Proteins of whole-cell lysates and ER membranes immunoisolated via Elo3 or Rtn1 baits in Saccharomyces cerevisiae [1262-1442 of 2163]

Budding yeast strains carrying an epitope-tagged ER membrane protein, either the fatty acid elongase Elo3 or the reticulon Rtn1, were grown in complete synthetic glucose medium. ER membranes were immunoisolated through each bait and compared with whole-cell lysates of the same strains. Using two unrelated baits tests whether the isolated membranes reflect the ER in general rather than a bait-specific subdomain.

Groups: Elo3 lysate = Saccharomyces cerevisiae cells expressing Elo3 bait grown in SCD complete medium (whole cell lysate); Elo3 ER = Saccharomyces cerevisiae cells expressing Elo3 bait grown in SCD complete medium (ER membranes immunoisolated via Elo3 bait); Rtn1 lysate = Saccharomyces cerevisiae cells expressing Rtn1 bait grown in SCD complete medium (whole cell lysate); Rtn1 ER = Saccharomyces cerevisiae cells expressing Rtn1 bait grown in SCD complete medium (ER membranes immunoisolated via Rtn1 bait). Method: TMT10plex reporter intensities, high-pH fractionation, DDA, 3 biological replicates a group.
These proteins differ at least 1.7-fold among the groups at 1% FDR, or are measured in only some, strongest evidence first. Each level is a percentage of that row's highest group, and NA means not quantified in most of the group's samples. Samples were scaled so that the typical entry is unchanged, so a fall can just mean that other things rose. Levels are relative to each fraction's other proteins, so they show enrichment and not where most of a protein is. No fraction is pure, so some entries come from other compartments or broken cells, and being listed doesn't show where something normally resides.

AIR2 (Protein AIR2): Elo3 lysate = 96, Elo3 ER = 32, Rtn1 lysate = 100, Rtn1 ER = 31
MYO2 (Myosin-2): Elo3 lysate = 30, Elo3 ER = 92, Rtn1 lysate = 30, Rtn1 ER = 100
AIM3 (Altered inheritance of mitochondria protein 3): Elo3 lysate = 95, Elo3 ER = 32, Rtn1 lysate = 100, Rtn1 ER = 29
TSR1 (Ribosome biogenesis protein TSR1): Elo3 lysate = 99, Elo3 ER = 30, Rtn1 lysate = 100, Rtn1 ER = 34
IMP3 (U3 small nucleolar ribonucleoprotein protein IMP3): Elo3 lysate = 98, Elo3 ER = 33, Rtn1 lysate = 100, Rtn1 ER = 36
TIF5 (Eukaryotic translation initiation factor 5): Elo3 lysate = 100, Elo3 ER = 29, Rtn1 lysate = 96, Rtn1 ER = 30
COG3 (Conserved oligomeric Golgi complex subunit 3): Elo3 lysate = 32, Elo3 ER = 91, Rtn1 lysate = 32, Rtn1 ER = 100
ESF1 (Pre-rRNA-processing protein ESF1): Elo3 lysate = 95, Elo3 ER = 25, Rtn1 lysate = 100, Rtn1 ER = 32
TGL3 (Triacylglycerol lipase 3): Elo3 lysate = 31, Elo3 ER = 100, Rtn1 lysate = 33, Rtn1 ER = 99
CPR7 (Peptidyl-prolyl cis-trans isomerase CYP7): Elo3 lysate = 94, Elo3 ER = 20, Rtn1 lysate = 100, Rtn1 ER = 25
SWR1 (Helicase SWR1): Elo3 lysate = 32, Elo3 ER = 100, Rtn1 lysate = 33, Rtn1 ER = 100
UTP25 (U3 small nucleolar RNA-associated protein 25): Elo3 lysate = 100, Elo3 ER = 43, Rtn1 lysate = 98, Rtn1 ER = 22
MLC1 (Myosin light chain 1): Elo3 lysate = 100, Elo3 ER = 24, Rtn1 lysate = 81, Rtn1 ER = 20
DLD1 (D-lactate dehydrogenase [cytochrome] 1, mitochondrial): Elo3 lysate = 31, Elo3 ER = 100, Rtn1 lysate = 29, Rtn1 ER = 94
SEC18 (Vesicular-fusion protein SEC18): Elo3 lysate = 33, Elo3 ER = 100, Rtn1 lysate = 32, Rtn1 ER = 95
RGR1 (Mediator of RNA polymerase II transcription subunit 14): Elo3 lysate = 32, Elo3 ER = 100, Rtn1 lysate = 34, Rtn1 ER = 97
YJR096W (Uncharacterized oxidoreductase YJR096W): Elo3 lysate = 100, Elo3 ER = 20, Rtn1 lysate = 92, Rtn1 ER = 24
CDC39 (General negative regulator of transcription subunit 1): Elo3 lysate = 33, Elo3 ER = 100, Rtn1 lysate = 32, Rtn1 ER = 100
SUB1 (RNA polymerase II transcriptional coactivator SUB1): Elo3 lysate = 100, Elo3 ER = 37, Rtn1 lysate = 99, Rtn1 ER = 32
SSZ1 (Ribosome-associated complex subunit SSZ1): Elo3 lysate = 100, Elo3 ER = 29, Rtn1 lysate = 96, Rtn1 ER = 23
MRPL4 (Large ribosomal subunit protein uL29m): Elo3 lysate = 100, Elo3 ER = 31, Rtn1 lysate = 93, Rtn1 ER = 43
GPH1 (Glycogen phosphorylase): Elo3 lysate = 100, Elo3 ER = 29, Rtn1 lysate = 96, Rtn1 ER = 32
ATG8 (Autophagy-related protein 8): Elo3 lysate = 23, Elo3 ER = 100, Rtn1 lysate = 25, Rtn1 ER = 88
RPL14A (Large ribosomal subunit protein eL14A): Elo3 lysate = 100, Elo3 ER = 26, Rtn1 lysate = 99, Rtn1 ER = 27
PAN6 (Pantoate--beta-alanine ligase): Elo3 lysate = 100, Elo3 ER = 31, Rtn1 lysate = 92, Rtn1 ER = 30
WTM1 (Transcriptional modulator WTM1): Elo3 lysate = 100, Elo3 ER = 27, Rtn1 lysate = 94, Rtn1 ER = 31
PFK2 (ATP-dependent 6-phosphofructokinase subunit beta): Elo3 lysate = 100, Elo3 ER = 23, Rtn1 lysate = 98, Rtn1 ER = 32
NFU1 (NifU-like protein, mitochondrial): Elo3 lysate = 100, Elo3 ER = 33, Rtn1 lysate = 91, Rtn1 ER = 29
PRB1 (Cerevisin): Elo3 lysate = 99, Elo3 ER = 26, Rtn1 lysate = 100, Rtn1 ER = 26
GTS1 (Protein GTS1): Elo3 lysate = 100, Elo3 ER = 33, Rtn1 lysate = 98, Rtn1 ER = 29
RPL12A (Large ribosomal subunit protein uL11A): Elo3 lysate = 100, Elo3 ER = 21, Rtn1 lysate = 99, Rtn1 ER = 18
VMA1 (V-type proton ATPase catalytic subunit A): Elo3 lysate = 100, Elo3 ER = 32, Rtn1 lysate = 92, Rtn1 ER = 29
MRT4 (Ribosome assembly factor MRT4): Elo3 lysate = 100, Elo3 ER = 19, Rtn1 lysate = 94, Rtn1 ER = 20
ARO9 (Aromatic amino acid aminotransferase 2): Elo3 lysate = 99, Elo3 ER = 33, Rtn1 lysate = 100, Rtn1 ER = 33
MNP1 (Large ribosomal subunit protein bL12m): Elo3 lysate = 100, Elo3 ER = 21, Rtn1 lysate = 75, Rtn1 ER = 23
ADE57 (Bifunctional purine biosynthetic protein ADE5,7): Elo3 lysate = 99, Elo3 ER = 29, Rtn1 lysate = 100, Rtn1 ER = 31
APL3 (AP-2 complex subunit alpha): Elo3 lysate = 32, Elo3 ER = 100, Rtn1 lysate = 36, Rtn1 ER = 98
CBP6 (Cytochrome B pre-mRNA-processing protein 6): Elo3 lysate = 26, Elo3 ER = 100, Rtn1 lysate = 20, Rtn1 ER = 77
MRP7 (Large ribosomal subunit protein bL27m): Elo3 lysate = 100, Elo3 ER = 34, Rtn1 lysate = 99, Rtn1 ER = 33
RAD5 (DNA repair protein RAD5): Elo3 lysate = 32, Elo3 ER = 100, Rtn1 lysate = 34, Rtn1 ER = 96
ADE4 (Amidophosphoribosyltransferase): Elo3 lysate = 100, Elo3 ER = 33, Rtn1 lysate = 98, Rtn1 ER = 32
RLP7 (Ribosome biogenesis protein RLP7): Elo3 lysate = 92, Elo3 ER = 29, Rtn1 lysate = 100, Rtn1 ER = 35
YHB1 (Flavohemoprotein): Elo3 lysate = 89, Elo3 ER = 27, Rtn1 lysate = 100, Rtn1 ER = 24
TRP3 (Multifunctional tryptophan biosynthesis protein): Elo3 lysate = 100, Elo3 ER = 29, Rtn1 lysate = 98, Rtn1 ER = 31
ILV6 (Acetolactate synthase small subunit, mitochondrial): Elo3 lysate = 100, Elo3 ER = 31, Rtn1 lysate = 94, Rtn1 ER = 40
DBP2 (ATP-dependent RNA helicase DBP2): Elo3 lysate = 100, Elo3 ER = 33, Rtn1 lysate = 97, Rtn1 ER = 36
MSC6 (Meiotic sister-chromatid recombination protein 6, mitochondrial): Elo3 lysate = 98, Elo3 ER = 35, Rtn1 lysate = 100, Rtn1 ER = 31
APE1 (Vacuolar aminopeptidase 1): Elo3 lysate = 100, Elo3 ER = 33, Rtn1 lysate = 99, Rtn1 ER = 34
PAN1 (Actin cytoskeleton-regulatory complex protein PAN1): Elo3 lysate = 96, Elo3 ER = 37, Rtn1 lysate = 100, Rtn1 ER = 33
NDI1 (Rotenone-insensitive NADH-ubiquinone oxidoreductase, mitochondrial): Elo3 lysate = 33, Elo3 ER = 100, Rtn1 lysate = 32, Rtn1 ER = 100
PDP3 (NuA3 HAT complex component PDP3): Elo3 lysate = 92, Elo3 ER = 29, Rtn1 lysate = 100, Rtn1 ER = 29
MRPS28 (Small ribosomal subunit protein uS15m): Elo3 lysate = 100, Elo3 ER = 32, Rtn1 lysate = 94, Rtn1 ER = 28
DOG2 (2-deoxyglucose-6-phosphate phosphatase 2): Elo3 lysate = 100, Elo3 ER = 16, Rtn1 lysate = 86, Rtn1 ER = 29
TOR2 (Serine/threonine-protein kinase TOR2): Elo3 lysate = 32, Elo3 ER = 97, Rtn1 lysate = 32, Rtn1 ER = 100
TAF14 (Transcription initiation factor TFIID subunit 14): Elo3 lysate = 100, Elo3 ER = 32, Rtn1 lysate = 92, Rtn1 ER = 22
SPT16 (FACT complex subunit SPT16): Elo3 lysate = 100, Elo3 ER = 36, Rtn1 lysate = 100, Rtn1 ER = 34
SHP1 (UBX domain-containing protein 1): Elo3 lysate = 99, Elo3 ER = 29, Rtn1 lysate = 100, Rtn1 ER = 31
SEC3 (Exocyst complex component SEC3): Elo3 lysate = 32, Elo3 ER = 83, Rtn1 lysate = 33, Rtn1 ER = 100
CRP1 (Cruciform DNA-recognizing protein 1): Elo3 lysate = 100, Elo3 ER = 30, Rtn1 lysate = 99, Rtn1 ER = 28
UTP7 (U3 small nucleolar RNA-associated protein 7): Elo3 lysate = 96, Elo3 ER = 30, Rtn1 lysate = 100, Rtn1 ER = 29
SDO1 (Ribosome maturation protein SDO1): Elo3 lysate = 97, Elo3 ER = 32, Rtn1 lysate = 100, Rtn1 ER = 33
AIM39 (Altered inheritance of mitochondria protein 39, mitochondrial): Elo3 lysate = 27, Elo3 ER = 100, Rtn1 lysate = 27, Rtn1 ER = 85
SRP21 (Signal recognition particle subunit SRP21): Elo3 lysate = 99, Elo3 ER = 34, Rtn1 lysate = 100, Rtn1 ER = 37
LSB6 (Phosphatidylinositol 4-kinase LSB6): Elo3 lysate = 27, Elo3 ER = 100, Rtn1 lysate = 24, Rtn1 ER = 86
GCY1 (Glycerol 2-dehydrogenase (NADP(+))): Elo3 lysate = 100, Elo3 ER = 32, Rtn1 lysate = 85, Rtn1 ER = 28
VRP1 (Verprolin): Elo3 lysate = 93, Elo3 ER = 29, Rtn1 lysate = 100, Rtn1 ER = 31
VIR1 (Protein virilizer): Elo3 lysate = 35, Elo3 ER = 98, Rtn1 lysate = 36, Rtn1 ER = 100
RRB1 (Ribosome assembly protein RRB1): Elo3 lysate = 100, Elo3 ER = 32, Rtn1 lysate = 97, Rtn1 ER = 29
ETR1 (Enoyl-[acyl-carrier-protein] reductase, mitochondrial): Elo3 lysate = 100, Elo3 ER = 18, Rtn1 lysate = 99, Rtn1 ER = 20
NOT5 (General negative regulator of transcription subunit 5): Elo3 lysate = 100, Elo3 ER = 34, Rtn1 lysate = 98, Rtn1 ER = 32
NIF3 (NGG1-interacting factor 3): Elo3 lysate = 100, Elo3 ER = 34, Rtn1 lysate = 95, Rtn1 ER = 40
QCR7 (Cytochrome b-c1 complex subunit 7, mitochondrial): Elo3 lysate = 25, Elo3 ER = 100, Rtn1 lysate = 23, Rtn1 ER = 76
ATP4 (ATP synthase subunit 4, mitochondrial): Elo3 lysate = 33, Elo3 ER = 100, Rtn1 lysate = 26, Rtn1 ER = 81
TRL1 (tRNA ligase): Elo3 lysate = 93, Elo3 ER = 32, Rtn1 lysate = 100, Rtn1 ER = 29
SSB1 (Ribosome-associated molecular chaperone SSB1): Elo3 lysate = 96, Elo3 ER = 31, Rtn1 lysate = 100, Rtn1 ER = 36
PAA1 (Polyamine N-acetyltransferase 1): Elo3 lysate = 100, Elo3 ER = 31, Rtn1 lysate = 94, Rtn1 ER = 28
NOP13 (Nucleolar protein 13): Elo3 lysate = 93, Elo3 ER = 29, Rtn1 lysate = 100, Rtn1 ER = 33
SER3 (D-3-phosphoglycerate dehydrogenase 1): Elo3 lysate = 85, Elo3 ER = 20, Rtn1 lysate = 100, Rtn1 ER = 29
CDC48 (Cell division control protein 48): Elo3 lysate = 100, Elo3 ER = 31, Rtn1 lysate = 96, Rtn1 ER = 29
OXA1 (Mitochondrial inner membrane protein OXA1): Elo3 lysate = 29, Elo3 ER = 100, Rtn1 lysate = 30, Rtn1 ER = 87
GUA1 (GMP synthase [glutamine-hydrolyzing]): Elo3 lysate = 100, Elo3 ER = 31, Rtn1 lysate = 97, Rtn1 ER = 33
UPF3 (Nonsense-mediated mRNA decay protein 3): Elo3 lysate = 31, Elo3 ER = 85, Rtn1 lysate = 38, Rtn1 ER = 100
CAF130 (Protein CAF130): Elo3 lysate = 35, Elo3 ER = 92, Rtn1 lysate = 33, Rtn1 ER = 100
APT1 (Adenine phosphoribosyltransferase 1): Elo3 lysate = 100, Elo3 ER = 30, Rtn1 lysate = 100, Rtn1 ER = 23
SMI1 (Cell wall assembly regulator SMI1): Elo3 lysate = 100, Elo3 ER = 28, Rtn1 lysate = 96, Rtn1 ER = 35
RSC8 (Chromatin structure-remodeling complex protein RSC8): Elo3 lysate = 100, Elo3 ER = 40, Rtn1 lysate = 100, Rtn1 ER = 32
MDY2 (Ubiquitin-like protein MDY2): Elo3 lysate = 100, Elo3 ER = 35, Rtn1 lysate = 91, Rtn1 ER = 32
RPN2 (26S proteasome regulatory subunit RPN2): Elo3 lysate = 100, Elo3 ER = 33, Rtn1 lysate = 99, Rtn1 ER = 33
LOC1 (60S ribosomal subunit assembly/export protein LOC1): Elo3 lysate = 100, Elo3 ER = 43, Rtn1 lysate = 100, Rtn1 ER = 30
LYS1 (Saccharopine dehydrogenase [NAD(+), L-lysine-forming]): Elo3 lysate = 100, Elo3 ER = 29, Rtn1 lysate = 95, Rtn1 ER = 31
ANR2 (Uncharacterized protein ANR2): Elo3 lysate = 32, Elo3 ER = 100, Rtn1 lysate = 32, Rtn1 ER = 94
PUB1 (Nuclear and cytoplasmic polyadenylated RNA-binding protein PUB1): Elo3 lysate = 100, Elo3 ER = 27, Rtn1 lysate = 93, Rtn1 ER = 30
UGA2 (Succinate-semialdehyde dehydrogenase [NADP(+)]): Elo3 lysate = 100, Elo3 ER = 37, Rtn1 lysate = 99, Rtn1 ER = 35
TIM9 (Mitochondrial import inner membrane translocase subunit TIM9): Elo3 lysate = 100, Elo3 ER = 30, Rtn1 lysate = 99, Rtn1 ER = 25
RRP17 (Ribosomal RNA-processing protein 17): Elo3 lysate = 95, Elo3 ER = 39, Rtn1 lysate = 100, Rtn1 ER = 25
AOS1 (DNA damage tolerance protein RHC31): Elo3 lysate = 100, Elo3 ER = 39, Rtn1 lysate = 99, Rtn1 ER = 35
ARO4 (Phospho-2-dehydro-3-deoxyheptonate aldolase, tyrosine-inhibited): Elo3 lysate = 100, Elo3 ER = 22, Rtn1 lysate = 91, Rtn1 ER = 29
MES1 (Methionine--tRNA ligase, cytoplasmic): Elo3 lysate = 100, Elo3 ER = 36, Rtn1 lysate = 98, Rtn1 ER = 34
EHT1 (Medium-chain fatty acid ethyl ester synthase/esterase 2): Elo3 lysate = 28, Elo3 ER = 93, Rtn1 lysate = 28, Rtn1 ER = 100
YGL117W (Uncharacterized protein YGL117W): Elo3 lysate = 35, Elo3 ER = 92, Rtn1 lysate = 34, Rtn1 ER = 100
RPS8A (Small ribosomal subunit protein eS8A): Elo3 lysate = 27, Elo3 ER = 76, Rtn1 lysate = 27, Rtn1 ER = 100
RIF1 (Telomere length regulator protein RIF1): Elo3 lysate = 37, Elo3 ER = 100, Rtn1 lysate = 37, Rtn1 ER = 91
ATP1 (ATP synthase subunit alpha, mitochondrial): Elo3 lysate = 100, Elo3 ER = 33, Rtn1 lysate = 93, Rtn1 ER = 33
PYC2 (Pyruvate carboxylase 2): Elo3 lysate = 98, Elo3 ER = 34, Rtn1 lysate = 100, Rtn1 ER = 36
CIN8 (Kinesin-like protein CIN8): Elo3 lysate = 31, Elo3 ER = 100, Rtn1 lysate = 30, Rtn1 ER = 97
SEC6 (Exocyst complex component SEC6): Elo3 lysate = 35, Elo3 ER = 90, Rtn1 lysate = 37, Rtn1 ER = 100
PAC10 (Prefoldin subunit 3): Elo3 lysate = 100, Elo3 ER = 27, Rtn1 lysate = 85, Rtn1 ER = 25
ERV1 (Mitochondrial FAD-linked sulfhydryl oxidase ERV1): Elo3 lysate = 100, Elo3 ER = 32, Rtn1 lysate = 86, Rtn1 ER = 25
UTP14 (U3 small nucleolar RNA-associated protein 14): Elo3 lysate = 94, Elo3 ER = 35, Rtn1 lysate = 100, Rtn1 ER = 34
YPR147C (Lipid droplet-associated triacylglycerol lipase): Elo3 lysate = 20, Elo3 ER = 100, Rtn1 lysate = 21, Rtn1 ER = 90
YGR054W (Eukaryotic translation initiation factor 2A): Elo3 lysate = 100, Elo3 ER = 25, Rtn1 lysate = 100, Rtn1 ER = 32
RAS2 (Ras-like protein 2): Elo3 lysate = 24, Elo3 ER = 96, Rtn1 lysate = 22, Rtn1 ER = 100
UBP14 (Ubiquitin carboxyl-terminal hydrolase 14): Elo3 lysate = 100, Elo3 ER = 42, Rtn1 lysate = 97, Rtn1 ER = 35
RPB5 (DNA-directed RNA polymerases I, II, and III subunit RPABC1): Elo3 lysate = 100, Elo3 ER = 39, Rtn1 lysate = 91, Rtn1 ER = 33
LSP1 (Sphingolipid long chain base-responsive protein LSP1): Elo3 lysate = 100, Elo3 ER = 18, Rtn1 lysate = 91, Rtn1 ER = 15
VTS1 (RNA-binding protein VTS1): Elo3 lysate = 99, Elo3 ER = 36, Rtn1 lysate = 100, Rtn1 ER = 42
SKI6 (Exosome complex component SKI6): Elo3 lysate = 100, Elo3 ER = 32, Rtn1 lysate = 98, Rtn1 ER = 41
BAT1 (Branched-chain-amino-acid aminotransferase, mitochondrial): Elo3 lysate = 100, Elo3 ER = 27, Rtn1 lysate = 91, Rtn1 ER = 32
DBF2 (Cell cycle protein kinase DBF2): Elo3 lysate = 35, Elo3 ER = 90, Rtn1 lysate = 36, Rtn1 ER = 100
YML6 (Large ribosomal subunit protein uL4m): Elo3 lysate = 100, Elo3 ER = 35, Rtn1 lysate = 97, Rtn1 ER = 33
CSL4 (Exosome complex component CSL4): Elo3 lysate = 100, Elo3 ER = 31, Rtn1 lysate = 99, Rtn1 ER = 37
PTP1 (Tyrosine-protein phosphatase 1): Elo3 lysate = 100, Elo3 ER = 32, Rtn1 lysate = 97, Rtn1 ER = 36
NPC2 (Phosphatidylglycerol/phosphatidylinositol transfer protein): Elo3 lysate = 100, Elo3 ER = 26, Rtn1 lysate = 79, Rtn1 ER = 26
HHF1 (Histone H4): Elo3 lysate = 29, Elo3 ER = 100, Rtn1 lysate = 27, Rtn1 ER = 81
ACO2 (Homocitrate dehydratase, mitochondrial): Elo3 lysate = 100, Elo3 ER = 27, Rtn1 lysate = 90, Rtn1 ER = 32
HEM14 (Protoporphyrinogen oxidase): Elo3 lysate = 29, Elo3 ER = 98, Rtn1 lysate = 30, Rtn1 ER = 100
SAM1 (S-adenosylmethionine synthase 1): Elo3 lysate = 100, Elo3 ER = 33, Rtn1 lysate = 88, Rtn1 ER = 34
YMR027W (Damage-control phosphatase YMR027W): Elo3 lysate = 100, Elo3 ER = 22, Rtn1 lysate = 100, Rtn1 ER = 25
AAH1 (Adenine deaminase): Elo3 lysate = 100, Elo3 ER = 26, Rtn1 lysate = 96, Rtn1 ER = 27
CAR2 (Ornithine aminotransferase): Elo3 lysate = 100, Elo3 ER = 28, Rtn1 lysate = 95, Rtn1 ER = 32
AIM21 (Altered inheritance of mitochondria protein 21): Elo3 lysate = 100, Elo3 ER = 58, Rtn1 lysate = 95, Rtn1 ER = 29
SNU66 (66 kDa U4/U6.U5 small nuclear ribonucleoprotein component): Elo3 lysate = 98, Elo3 ER = 34, Rtn1 lysate = 100, Rtn1 ER = 37
MPP10 (U3 small nucleolar RNA-associated protein MPP10): Elo3 lysate = 99, Elo3 ER = 31, Rtn1 lysate = 100, Rtn1 ER = 33
RLF2 (Chromatin assembly factor 1 subunit A): Elo3 lysate = 95, Elo3 ER = 33, Rtn1 lysate = 100, Rtn1 ER = 31
PRX1 (Peroxiredoxin PRX1, mitochondrial): Elo3 lysate = 100, Elo3 ER = 29, Rtn1 lysate = 94, Rtn1 ER = 41
RPC19 (DNA-directed RNA polymerases I and III subunit RPAC2): Elo3 lysate = 93, Elo3 ER = 30, Rtn1 lysate = 100, Rtn1 ER = 29
TWF1 (Twinfilin-1): Elo3 lysate = 100, Elo3 ER = 36, Rtn1 lysate = 95, Rtn1 ER = 35
RPN5 (26S proteasome regulatory subunit RPN5): Elo3 lysate = 100, Elo3 ER = 36, Rtn1 lysate = 95, Rtn1 ER = 35
BAT2 (Branched-chain-amino-acid aminotransferase, cytosolic): Elo3 lysate = 100, Elo3 ER = 28, Rtn1 lysate = 100, Rtn1 ER = 24
YOR296W (Uncharacterized protein YOR296W): Elo3 lysate = 33, Elo3 ER = 100, Rtn1 lysate = 34, Rtn1 ER = 94
RPL24B (Large ribosomal subunit protein eL24B): Elo3 lysate = 37, Elo3 ER = 88, Rtn1 lysate = 34, Rtn1 ER = 100
TMA46 (Translation machinery-associated protein 46): Elo3 lysate = 99, Elo3 ER = 27, Rtn1 lysate = 100, Rtn1 ER = 30
PPX1 (Polyphosphatase): Elo3 lysate = 100, Elo3 ER = 31, Rtn1 lysate = 99, Rtn1 ER = 30
ISD11 (Protein ISD11): Elo3 lysate = 95, Elo3 ER = 35, Rtn1 lysate = 100, Rtn1 ER = 31
YRA1 (RNA annealing protein YRA1): Elo3 lysate = 100, Elo3 ER = 22, Rtn1 lysate = 95, Rtn1 ER = 21
NUT1 (Mediator of RNA polymerase II transcription subunit 5): Elo3 lysate = 36, Elo3 ER = 100, Rtn1 lysate = 37, Rtn1 ER = 97
YHR127W (Uncharacterized protein YHR127W): Elo3 lysate = 97, Elo3 ER = 42, Rtn1 lysate = 100, Rtn1 ER = 39
RPN14 (26S proteasome regulatory subunit RPN14): Elo3 lysate = 94, Elo3 ER = 42, Rtn1 lysate = 100, Rtn1 ER = 36
MAK16 (Protein MAK16): Elo3 lysate = 97, Elo3 ER = 26, Rtn1 lysate = 100, Rtn1 ER = 34
HEM13 (Oxygen-dependent coproporphyrinogen-III oxidase): Elo3 lysate = 98, Elo3 ER = 27, Rtn1 lysate = 100, Rtn1 ER = 35
NHP2 (H/ACA ribonucleoprotein complex subunit NHP2): Elo3 lysate = 94, Elo3 ER = 30, Rtn1 lysate = 100, Rtn1 ER = 29
IKI3 (Elongator complex protein 1): Elo3 lysate = 99, Elo3 ER = 39, Rtn1 lysate = 100, Rtn1 ER = 38
SFM1 (Protein arginine N-methyltransferase SFM1): Elo3 lysate = 100, Elo3 ER = 24, Rtn1 lysate = 88, Rtn1 ER = 27
CUB1 (Cu(2+) suppressing and bleomycin sensitive protein 1): Elo3 lysate = 100, Elo3 ER = 38, Rtn1 lysate = 93, Rtn1 ER = 38
FAB1 (1-phosphatidylinositol 3-phosphate 5-kinase FAB1): Elo3 lysate = 39, Elo3 ER = 100, Rtn1 lysate = 39, Rtn1 ER = 94
NUP192 (Nucleoporin NUP192): Elo3 lysate = 37, Elo3 ER = 100, Rtn1 lysate = 37, Rtn1 ER = 90
HTB1 (Histone H2B.1): Elo3 lysate = 100, Elo3 ER = 32, Rtn1 lysate = 94, Rtn1 ER = 27
RPB3 (DNA-directed RNA polymerase II subunit RPB3): Elo3 lysate = 100, Elo3 ER = 36, Rtn1 lysate = 100, Rtn1 ER = 39
GRR1 (SCF E3 ubiquitin ligase complex F-box protein GRR1): Elo3 lysate = 37, Elo3 ER = 98, Rtn1 lysate = 36, Rtn1 ER = 100
HXK1 (Hexokinase-1): Elo3 lysate = 100, Elo3 ER = 20, Rtn1 lysate = 79, Rtn1 ER = 23
EMG1 (Ribosomal RNA small subunit methyltransferase NEP1): Elo3 lysate = 100, Elo3 ER = 34, Rtn1 lysate = 98, Rtn1 ER = 39
SMM1 (tRNA-dihydrouridine(20) synthase [NAD(P)+]): Elo3 lysate = 90, Elo3 ER = 36, Rtn1 lysate = 100, Rtn1 ER = 39
BNA1 (3-hydroxyanthranilate 3,4-dioxygenase): Elo3 lysate = 99, Elo3 ER = 34, Rtn1 lysate = 100, Rtn1 ER = 33
ABP140 (tRNA(Thr) (cytosine(32)-N(3))-methyltransferase): Elo3 lysate = 100, Elo3 ER = 26, Rtn1 lysate = 99, Rtn1 ER = 38
TMT1 (Trans-aconitate 3-methyltransferase): Elo3 lysate = 100, Elo3 ER = 24, Rtn1 lysate = 83, Rtn1 ER = 32
TGL4 (Triacylglycerol lipase 4): Elo3 lysate = 36, Elo3 ER = 94, Rtn1 lysate = 37, Rtn1 ER = 100
HMT1 (Protein arginine N-methyltransferase 1): Elo3 lysate = 86, Elo3 ER = 30, Rtn1 lysate = 100, Rtn1 ER = 31
PDC6 (Pyruvate decarboxylase isozyme 3): Elo3 lysate = 100, Elo3 ER = 20, Rtn1 lysate = 49, Rtn1 ER = 17
RSR1 (Ras-related protein RSR1): Elo3 lysate = 34, Elo3 ER = 100, Rtn1 lysate = 35, Rtn1 ER = 92
SSA2 (Heat shock protein SSA2): Elo3 lysate = 96, Elo3 ER = 34, Rtn1 lysate = 100, Rtn1 ER = 43
PRE8 (Proteasome subunit alpha type-2): Elo3 lysate = 98, Elo3 ER = 35, Rtn1 lysate = 100, Rtn1 ER = 40
TPS2 (Trehalose-phosphatase): Elo3 lysate = 100, Elo3 ER = 33, Rtn1 lysate = 95, Rtn1 ER = 35
SEC15 (Exocyst complex component SEC15): Elo3 lysate = 37, Elo3 ER = 95, Rtn1 lysate = 38, Rtn1 ER = 100
COX13 (Cytochrome c oxidase subunit 13, mitochondrial): Elo3 lysate = 37, Elo3 ER = 100, Rtn1 lysate = 29, Rtn1 ER = 73
SCP160 (Protein SCP160): Elo3 lysate = 100, Elo3 ER = 39, Rtn1 lysate = 99, Rtn1 ER = 36
VAC14 (Vacuole morphology and inheritance protein 14): Elo3 lysate = 35, Elo3 ER = 100, Rtn1 lysate = 36, Rtn1 ER = 96
SRM1 (Guanine nucleotide exchange factor SRM1): Elo3 lysate = 89, Elo3 ER = 41, Rtn1 lysate = 100, Rtn1 ER = 29
FMP16 (Protein FMP16, mitochondrial): Elo3 lysate = 100, Elo3 ER = 28, Rtn1 lysate = 94, Rtn1 ER = 31
YBR138C (Uncharacterized protein YBR138C): Elo3 lysate = 36, Elo3 ER = 100, Rtn1 lysate = 36, Rtn1 ER = 85
MON2 (Protein MON2): Elo3 lysate = 32, Elo3 ER = 96, Rtn1 lysate = 32, Rtn1 ER = 100
GCD10 (tRNA (adenine(58)-N(1))-methyltransferase non-catalytic subunit TRM6): Elo3 lysate = 95, Elo3 ER = 38, Rtn1 lysate = 100, Rtn1 ER = 41